# Leaf proteome of drought-sensitive and drought-tolerant popcorn (Zea mays var. everta) inbred lines under irrigation and water deficit (rows 1–104 of 416)

Two popcorn inbred lines previously selected for their response to soil water limitation, L71 (drought-tolerant) and L61 (drought-sensitive), were grown to grain filling in long tubes of perlite and peat. Plants were either kept at full lysimeter capacity or brought gradually to 45% of capacity and held there for 10 days, and leaves pooled from several plants were analysed by label-free proteomics. In this experiment water deficit hastened leaf senescence, with chlorophyll loss and anthocyanin accumulation, and the effect was stronger in the sensitive line.

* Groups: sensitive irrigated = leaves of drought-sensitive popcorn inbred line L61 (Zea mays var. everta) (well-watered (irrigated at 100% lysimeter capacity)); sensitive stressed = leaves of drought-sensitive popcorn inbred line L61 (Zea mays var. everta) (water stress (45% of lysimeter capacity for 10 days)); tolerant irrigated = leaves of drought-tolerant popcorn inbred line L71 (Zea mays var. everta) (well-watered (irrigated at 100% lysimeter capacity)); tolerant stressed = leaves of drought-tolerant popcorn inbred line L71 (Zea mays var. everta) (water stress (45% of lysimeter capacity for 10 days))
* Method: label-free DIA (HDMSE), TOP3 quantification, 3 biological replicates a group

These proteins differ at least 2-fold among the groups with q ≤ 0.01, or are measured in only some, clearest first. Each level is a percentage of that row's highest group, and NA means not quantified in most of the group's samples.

* GSTF1 – Glutathione S-transferase 1 — sensitive irrigated = 5, sensitive stressed = 3, tolerant irrigated = 100, tolerant stressed = 22
* LOC103649606 – Lecithin-cholesterol acyltransferase-like 1 [A0A1D6MGD1] — sensitive irrigated = 100, sensitive stressed = 62, tolerant irrigated = 2, tolerant stressed = 3
* LOC100282109 – Stem 28 kDa glycoprotein [B6T3P0] — sensitive irrigated = 82, sensitive stressed = 100, tolerant irrigated = 2, tolerant stressed = 5
* LOC100285883 – Carboxypeptidase [B4G126] — sensitive irrigated = 3, sensitive stressed = 13, tolerant irrigated = 100, tolerant stressed = 91
* LOC100276690 – 60S ribosomal protein L31 [B6SJB0] — sensitive irrigated = 100, sensitive stressed = 2, tolerant irrigated = 99, tolerant stressed = 88
* LOC100282281 – Alpha/beta-Hydrolases superfamily protein [B4FTK9] — sensitive irrigated = 7, sensitive stressed = 4, tolerant irrigated = 100, tolerant stressed = 92
* AR2 – Aldo-keto reductase family 4 member C9 [B7ZXZ2] — sensitive irrigated = 6, sensitive stressed = 6, tolerant irrigated = 87, tolerant stressed = 100
* ZEAMMB73_Zm00001d039772 – Carboxypeptidase [A0A1D6ML29] — sensitive irrigated = 34, sensitive stressed = 2, tolerant irrigated = 100, tolerant stressed = 11
* LOC100280556 – 60S ribosomal protein L27 [B4FTA3] — sensitive irrigated = 96, sensitive stressed = 1, tolerant irrigated = 100, tolerant stressed = 31
* LOC100283825 – 50S ribosomal protein L27 chloroplastic [K7W1Y2] — sensitive irrigated = 69, sensitive stressed = 5, tolerant irrigated = 100, tolerant stressed = 64
* ZEAMMB73_Zm00001d021526 – Nucleoside diphosphate kinase [A0A1D6IBV3] — sensitive irrigated = 11, sensitive stressed = 11, tolerant irrigated = 100, tolerant stressed = 91
* LOC100217177 – Ribosome-recycling factor, chloroplastic [B4FLS7] — sensitive irrigated = 100, sensitive stressed = 30, tolerant irrigated = 6, tolerant stressed = 8
* THI41 – Thiamine thiazole synthase 1, chloroplastic — sensitive irrigated = 8, sensitive stressed = 99, tolerant irrigated = 12, tolerant stressed = 100
* LOC100193720 – 40S ribosomal protein S25 [B4FG22] — sensitive irrigated = 57, sensitive stressed = 5, tolerant irrigated = 92, tolerant stressed = 100
* NDHK – NAD(P)H-quinone oxidoreductase subunit K, chloroplastic — sensitive irrigated = 6, sensitive stressed = 62, tolerant irrigated = 100, tolerant stressed = 48
* ZEAMMB73_Zm00001d053675 – Lipoxygenase [A0A1D6QRG1] — sensitive irrigated = 5, sensitive stressed = 9, tolerant irrigated = 100, tolerant stressed = 70
* ZEAMMB73_Zm00001d044648 – Non-reducing end alpha-L-arabinofuranosidase [A0A1D6NQF0] — sensitive irrigated = 100, sensitive stressed = 8, tolerant irrigated = 4, tolerant stressed = 4
* A0A1X7YI07 – Pept_C1 domain-containing protein — sensitive irrigated = 3, sensitive stressed = 5, tolerant irrigated = NA, tolerant stressed = 100
* LOC103640891 – Photosystem I reaction center subunit N [K7UCS1] — sensitive irrigated = 100, sensitive stressed = 7, tolerant irrigated = 66, tolerant stressed = 54
* ZEAMMB73_Zm00001d003081 – Glutaredoxin homolog1 [B6THA1] — sensitive irrigated = 44, sensitive stressed = 100, tolerant irrigated = 11, tolerant stressed = 5
* ZEAMMB73_Zm00001d052316 – Ferritin [A0A1D6QG81] — sensitive irrigated = 7, sensitive stressed = 21, tolerant irrigated = 74, tolerant stressed = 100
* ZEAMMB73_Zm00001d018966 – Acidic endochitinase [A0A1D6HTN9] — sensitive irrigated = 100, sensitive stressed = 42, tolerant irrigated = 14, tolerant stressed = 9
* ZEAMMB73_Zm00001d038841 – Putative aldehyde dehydrogenase MIS1 [A0A1D6MB63] — sensitive irrigated = 100, sensitive stressed = 24, tolerant irrigated = 10, tolerant stressed = 22
* LOC100194153 – 60S ribosomal protein L37a [B4FHM5] — sensitive irrigated = 94, sensitive stressed = 7, tolerant irrigated = 100, tolerant stressed = 84
* LOC100284615 – Phospholipase C [A0A1D6EAR6] — sensitive irrigated = 29, sensitive stressed = 100, tolerant irrigated = NA, tolerant stressed = 7
* ZEAMMB73_Zm00001d047479 – Superoxide dismutase [B6TIS2] — sensitive irrigated = 18, sensitive stressed = 10, tolerant irrigated = 100, tolerant stressed = 84
* ZEAMMB73_Zm00001d002034 – 6,7-dimethyl-8-ribityllumazine synthase [A0A1D6DVX7] — sensitive irrigated = 80, sensitive stressed = 100, tolerant irrigated = 10, tolerant stressed = 14
* LOC100283982 – Protein-methionine-S-oxide reductase [B6TNT5] — sensitive irrigated = 18, sensitive stressed = 7, tolerant irrigated = 100, tolerant stressed = 43
* THI42 – Thiamine thiazole synthase 2, chloroplastic — sensitive irrigated = 13, sensitive stressed = 88, tolerant irrigated = 10, tolerant stressed = 100
* SODM1 – Superoxide dismutase — sensitive irrigated = 78, sensitive stressed = 8, tolerant irrigated = 65, tolerant stressed = 100
* LOC542368 – Glyceraldehyde-3-phosphate dehydrogenase GAPA1 chloroplastic [A0A1D6J820] — sensitive irrigated = 63, sensitive stressed = 12, tolerant irrigated = 100, tolerant stressed = 68
* RS4 – 40S ribosomal protein S4 — sensitive irrigated = 92, sensitive stressed = 10, tolerant irrigated = 100, tolerant stressed = 88
* LOC100273400 – Uncharacterized protein [B4FV96] — sensitive irrigated = 9, sensitive stressed = 16, tolerant irrigated = 100, tolerant stressed = 60
* RS11 – 40S ribosomal protein S11 — sensitive irrigated = 100, sensitive stressed = 11, tolerant irrigated = 84, tolerant stressed = 80
* ZEAMMB73_Zm00001d014957 – Translationally-controlled tumor protein-like protein [A0A1D6GY58] — sensitive irrigated = NA, sensitive stressed = 100, tolerant irrigated = NA, tolerant stressed = 10
* LOC100282589 – Polygalacturonase [B6T994] — sensitive irrigated = 100, sensitive stressed = 84, tolerant irrigated = 18, tolerant stressed = 15
* LOC103634220 – 17.4 kDa class I heat shock protein [A0A1D6JXF4] — sensitive irrigated = 25, sensitive stressed = 100, tolerant irrigated = 12, tolerant stressed = 18
* ZEAMMB73_Zm00001d012764 – Malic enzyme [A0A1D6GCA1] — sensitive irrigated = 18, sensitive stressed = 16, tolerant irrigated = 100, tolerant stressed = 92
* ZEAMMB73_Zm00001d039020 – 60S ribosomal protein L18a-2 [A0A1D6MCX0] — sensitive irrigated = 90, sensitive stressed = 10, tolerant irrigated = 100, tolerant stressed = 90
* LOC100382075 – 60S ribosomal protein L4-1 [C0P455] — sensitive irrigated = 100, sensitive stressed = 15, tolerant irrigated = 91, tolerant stressed = 100
* LOC100192993 – OSIGBa0147B06.5 protein [B4FDE5] — sensitive irrigated = 9, sensitive stressed = NA, tolerant irrigated = 100, tolerant stressed = 56
* ZEAMMB73_Zm00001d013865 – Putative serine protease EDA2 [A0A1D6GN17] — sensitive irrigated = 100, sensitive stressed = 98, tolerant irrigated = 17, tolerant stressed = 13
* ZEAMMB73_Zm00001d031701 – 60S ribosomal protein L38 [A0A1D6KKT1] — sensitive irrigated = 84, sensitive stressed = 10, tolerant irrigated = 69, tolerant stressed = 100
* LOC100275812 – Chitinase [A0A1D6K7T5] — sensitive irrigated = 4, sensitive stressed = 2, tolerant irrigated = 100, tolerant stressed = 65
* ZEAMMB73_Zm00001d031611 – Ribosomal protein L17c [A0A1D6KJU9] — sensitive irrigated = 100, sensitive stressed = 6, tolerant irrigated = 90, tolerant stressed = 74
* LOC100284565 – Stem 28 kDa glycoprotein [B6TV55] — sensitive irrigated = 100, sensitive stressed = 45, tolerant irrigated = 19, tolerant stressed = 8
* LOC100191938 – DREPP4 protein [B4FAQ9] — sensitive irrigated = 100, sensitive stressed = 93, tolerant irrigated = 16, tolerant stressed = 13
* A0A1X7YFH5 – Uncharacterized protein — sensitive irrigated = 17, sensitive stressed = 34, tolerant irrigated = 87, tolerant stressed = 100
* LOC541695 – 60S ribosomal protein L23a [B4FKI3] — sensitive irrigated = 74, sensitive stressed = 11, tolerant irrigated = 100, tolerant stressed = 69
* LOC100280657 – 60S ribosomal protein L4-1 [B4FVJ0] — sensitive irrigated = 99, sensitive stressed = 12, tolerant irrigated = 85, tolerant stressed = 100
* LOC100284387 – Chitinase [B6TT00] — sensitive irrigated = 100, sensitive stressed = 8, tolerant irrigated = 27, tolerant stressed = 18
* LOC100283101 – 60S ribosomal protein L18a [B4FU90] — sensitive irrigated = 100, sensitive stressed = 12, tolerant irrigated = 90, tolerant stressed = 96
* LOC100282418 – 60S ribosomal protein L7a [B6T769] — sensitive irrigated = 75, sensitive stressed = 11, tolerant irrigated = 100, tolerant stressed = 67
* LOC100274532 – Lecithin-cholesterol acyltransferase-like 1 [B4FU03] — sensitive irrigated = 100, sensitive stressed = 59, tolerant irrigated = 21, tolerant stressed = 14
* cl2-2 – Legumin-like protein [Q84TL6] — sensitive irrigated = 81, sensitive stressed = 100, tolerant irrigated = 21, tolerant stressed = 21
* LOC100191598 – 17.4 kDa class III heat shock protein [B4F9E8] — sensitive irrigated = 57, sensitive stressed = 100, tolerant irrigated = 13, tolerant stressed = 25
* LOC100285725 – ABA-responsive protein [K7TFB6] — sensitive irrigated = 47, sensitive stressed = 100, tolerant irrigated = 13, tolerant stressed = 19
* RL10 – 60S ribosomal protein L10 — sensitive irrigated = 91, sensitive stressed = 15, tolerant irrigated = 58, tolerant stressed = 100
* ZEAMMB73_Zm00001d012681 – Adenylate kinase [A0A1D6GB10] — sensitive irrigated = 12, sensitive stressed = NA, tolerant irrigated = 100, tolerant stressed = NA
* LOC100283382 – Peroxidase [B6THU9] — sensitive irrigated = 44, sensitive stressed = 100, tolerant irrigated = 21, tolerant stressed = 16
* ZEAMMB73_Zm00001d021908 – Succinate--CoA ligase [A0A1D6IHT2] — sensitive irrigated = 15, sensitive stressed = NA, tolerant irrigated = 49, tolerant stressed = 100
* LOC100216729 – Chlorophyll a-b binding protein, chloroplastic [B4FJG1] — sensitive irrigated = 17, sensitive stressed = 100, tolerant irrigated = 26, tolerant stressed = 75
* ZEAMMB73_Zm00001d013086 – 40S ribosomal protein S18 [A0A1D6GFP8] — sensitive irrigated = 100, sensitive stressed = 16, tolerant irrigated = 100, tolerant stressed = 85
* ZEAMMB73_Zm00001d035756 – Leucine-rich repeat (LRR) family protein [A0A1D6LII9] — sensitive irrigated = 100, sensitive stressed = NA, tolerant irrigated = 14, tolerant stressed = 5
* FRI2 – Ferritin-2, chloroplastic — sensitive irrigated = 14, sensitive stressed = 19, tolerant irrigated = 59, tolerant stressed = 100
* LOC100191892 – Subtilisin-like serine endopeptidase family protein [A0A1D6LZM7] — sensitive irrigated = 68, sensitive stressed = 100, tolerant irrigated = NA, tolerant stressed = 12
* ZEAMMB73_Zm00001d052336 – Peroxidase [A0A1D6QGI0] — sensitive irrigated = 100, sensitive stressed = 8, tolerant irrigated = 37, tolerant stressed = 9
* LOC100194135 – Natterin-4 [B4FHK4] — sensitive irrigated = 100, sensitive stressed = 91, tolerant irrigated = 24, tolerant stressed = 14
* LOC100285899 – Peroxidase [B4FYD8] — sensitive irrigated = 87, sensitive stressed = 100, tolerant irrigated = 24, tolerant stressed = 14
* ZEAMMB73_Zm00001d036951 – Glutathione transferase19 [A0A1D6LSN2] — sensitive irrigated = 16, sensitive stressed = 31, tolerant irrigated = 71, tolerant stressed = 100
* A0A3B6UA96 – 30S ribosomal protein S19, chloroplastic — sensitive irrigated = 100, sensitive stressed = 14, tolerant irrigated = 85, tolerant stressed = 92
* LOC100282200 – Vegetative storage protein PNI288 [A0A1D6MF37] — sensitive irrigated = 12, sensitive stressed = 13, tolerant irrigated = 100, tolerant stressed = 41
* ZEAMMB73_Zm00001d034705 – Uncharacterized protein [B4FS10] — sensitive irrigated = 73, sensitive stressed = 13, tolerant irrigated = 100, tolerant stressed = 61
* ZEAMMB73_Zm00001d008612 – Putative homeobox DNA-binding domain superfamily protein [A0A1D6FE75] — sensitive irrigated = 100, sensitive stressed = 55, tolerant irrigated = 40, tolerant stressed = 18
* ZEAMMB73_Zm00001d021572 – UDP-glycosyltransferase 71B1 [A0A1D6ICF3] — sensitive irrigated = 34, sensitive stressed = 18, tolerant irrigated = 96, tolerant stressed = 100
* LOC100283650 – Nucleoside diphosphate kinase [C0PBY7] — sensitive irrigated = 17, sensitive stressed = 22, tolerant irrigated = 95, tolerant stressed = 100
* ZEAMMB73_Zm00001d031640 – 60S ribosomal protein L7a [B4F7Y1] — sensitive irrigated = 74, sensitive stressed = 15, tolerant irrigated = 100, tolerant stressed = 57
* ZEAMMB73_Zm00001d045042 – Sucrose synthase [A0A1D6NT44] — sensitive irrigated = 9, sensitive stressed = 100, tolerant irrigated = 8, tolerant stressed = 16
* LOC100193626 – Arginine decarboxylase [B7ZYV4] — sensitive irrigated = 100, sensitive stressed = 42, tolerant irrigated = 49, tolerant stressed = 15
* LOC542726 – 40S ribosomal protein S13 [B4FML8] — sensitive irrigated = 71, sensitive stressed = 13, tolerant irrigated = 100, tolerant stressed = 75
* ZEAMMB73_Zm00001d002065 – Insect resistance3 [A0A1D6DW38] — sensitive irrigated = 24, sensitive stressed = 18, tolerant irrigated = 100, tolerant stressed = 83
* LOC100193777 – Adenylosuccinate lyase [B4F8Z3] — sensitive irrigated = 18, sensitive stressed = 27, tolerant irrigated = 88, tolerant stressed = 100
* LOC100191769 – Peroxidase [B4FA32] — sensitive irrigated = 74, sensitive stressed = 100, tolerant irrigated = 17, tolerant stressed = 10
* LOC100282692 – Tropinone reductase [B6TAE7] — sensitive irrigated = 23, sensitive stressed = 30, tolerant irrigated = 94, tolerant stressed = 100
* ZEAMMB73_Zm00001d037681 – Vegetative storage protein 2 [A0A1D6LZP8] — sensitive irrigated = 100, sensitive stressed = 46, tolerant irrigated = 21, tolerant stressed = 13
* LOC100193286 – Putative fructokinase-6 chloroplastic [B4FEH1] — sensitive irrigated = 77, sensitive stressed = 100, tolerant irrigated = 26, tolerant stressed = 14
* ZEAMMB73_Zm00001d014606 – Peroxidase [A0A1D6GUG0] — sensitive irrigated = 100, sensitive stressed = 81, tolerant irrigated = 28, tolerant stressed = 19
* LOC100273026 – Plastoquinol--plastocyanin reductase [B4FSD8] — sensitive irrigated = 23, sensitive stressed = 38, tolerant irrigated = 30, tolerant stressed = 100
* RR17 – 30S ribosomal protein S17, chloroplastic — sensitive irrigated = 98, sensitive stressed = 15, tolerant irrigated = 100, tolerant stressed = 100
* ZEAMMB73_Zm00001d047765 – Glutathione S-transferase L2 chloroplastic [A0A1D6PD99] — sensitive irrigated = 73, sensitive stressed = 100, tolerant irrigated = 20, tolerant stressed = 28
* LOC100282862 – 30S ribosomal protein S4, chloroplastic [B6T7B2] — sensitive irrigated = 82, sensitive stressed = 17, tolerant irrigated = 100, tolerant stressed = 64
* LOC100273624 – Tropinone reductase-like protein [B4FFM6] — sensitive irrigated = 61, sensitive stressed = 23, tolerant irrigated = 100, tolerant stressed = 66
* LOC100285964 – 50S ribosomal protein L6 [B6UCF0] — sensitive irrigated = 53, sensitive stressed = 16, tolerant irrigated = 62, tolerant stressed = 100
* ZEAMMB73_Zm00001d019312 – Dirigent protein [A0A1D6HWS1] — sensitive irrigated = 100, sensitive stressed = 8, tolerant irrigated = 11, tolerant stressed = 12
* ZEAMMB73_Zm00001d017639 – Chitinase 1 [A0A1D6HG33] — sensitive irrigated = 100, sensitive stressed = 59, tolerant irrigated = NA, tolerant stressed = 8
* ZEAMMB73_Zm00001d034790 – 40S ribosomal protein S4 [A0A1D6LBD6] — sensitive irrigated = 100, sensitive stressed = 18, tolerant irrigated = 97, tolerant stressed = 93
* PSAN – Photosystem I reaction center subunit N, chloroplastic — sensitive irrigated = 100, sensitive stressed = 20, tolerant irrigated = 61, tolerant stressed = 39
* LOC100281811 – Actin-7 [B6SZ83] — sensitive irrigated = 100, sensitive stressed = 97, tolerant irrigated = 30, tolerant stressed = 21
* ZEAMMB73_Zm00001d053816 – Thiosulfate/3-mercaptopyruvate sulfurtransferase 1 mitochondrial [A0A1D6QSJ2] — sensitive irrigated = 21, sensitive stressed = 29, tolerant irrigated = 100, tolerant stressed = 64
* ZEAMMB73_Zm00001d028653 – dTDP-glucose dehydratase homolog csu219 [A0A1D6JY98] — sensitive irrigated = 100, sensitive stressed = 44, tolerant irrigated = 22, tolerant stressed = 72
* rps7-ct – Ribosomal protein S7 [Q6R9D1] — sensitive irrigated = 100, sensitive stressed = 17, tolerant irrigated = 84, tolerant stressed = 82
* LOC732715 – 9,10-9,10 carotenoid cleavage dioxygenase 1 [B4FBA4] — sensitive irrigated = 69, sensitive stressed = 100, tolerant irrigated = 25, tolerant stressed = 39
* LOC100279926 – Shepherd-like1 [A0A1D6GWE1] — sensitive irrigated = 100, sensitive stressed = 46, tolerant irrigated = 24, tolerant stressed = 31
* ZEAMMB73_Zm00001d010529 – Putative mediator of RNA polymerase II transcription subunit 37c [A0A1D6FRN7] — sensitive irrigated = 59, sensitive stressed = 100, tolerant irrigated = 22, tolerant stressed = 44

Both thiamine thiazole synthases (THI41 and THI42) are markedly higher in stressed leaves of both lines than in irrigated ones. Several cytosolic ribosomal proteins (L31, L27, L37a, S25) drop to a small fraction of their peak only in stressed leaves of the sensitive line, in line with curtailed protein synthesis as senescence advances. Many other top rows, such as the stem 28 kDa glycoprotein or the lecithin-cholesterol acyltransferase-like protein, differ mainly between the two lines regardless of watering, likely reflecting genetic differences between the inbred lines rather than the drought response.